**Targeted metabolites in Cobetia sp. OBi1 cells given glucose, homarine, or both**

Homarine (N-methylpicolinic acid) is a common marine metabolite made by phytoplankton, and the marine bacterium Cobetia sp. OBi1 can use it as its sole carbon source. Cells pre-grown overnight on glucose were pelleted, resuspended in seawater medium containing glucose, homarine, or glucose with a small amount of homarine, and harvested one hour later. Cell pellets were extracted and analysed by HILIC LC-MS for homarine, its proposed breakdown products N-methylglutamic acid and glutamic acid, and related nitrogenous compounds. The homarine-only medium had no added ammonium, whereas both glucose media did.

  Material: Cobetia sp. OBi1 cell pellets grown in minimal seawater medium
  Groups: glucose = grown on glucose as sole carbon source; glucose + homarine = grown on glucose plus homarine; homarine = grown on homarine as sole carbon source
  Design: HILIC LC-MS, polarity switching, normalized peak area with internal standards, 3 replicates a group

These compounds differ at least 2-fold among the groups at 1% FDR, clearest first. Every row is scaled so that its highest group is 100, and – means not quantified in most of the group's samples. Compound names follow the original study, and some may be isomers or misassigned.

  Homarine — glucose = <1, glucose + homarine = 78, homarine = 100
  N-Methylglutamic acid — glucose = <1, glucose + homarine = 3, homarine = 100
  Glutamine — glucose = 34, glucose + homarine = 100, homarine = 7
  5-Hydroxyectoine — glucose = 100, glucose + homarine = 83, homarine = 25
  Glutamic acid — glucose = 28, glucose + homarine = 100, homarine = 26

Intracellular homarine was essentially not detected in glucose-only cells and was highest in cells given homarine alone, tracking what was supplied. N-methylglutamic acid, a proposed intermediate of homarine breakdown, was high only in cells on homarine alone and stayed at a few percent of that level in the other two conditions. The exposure lasted one hour and the homarine medium also lacked added ammonium, so differences in glutamine and the compatible solute 5-hydroxyectoine may partly reflect nitrogen supply rather than homarine itself.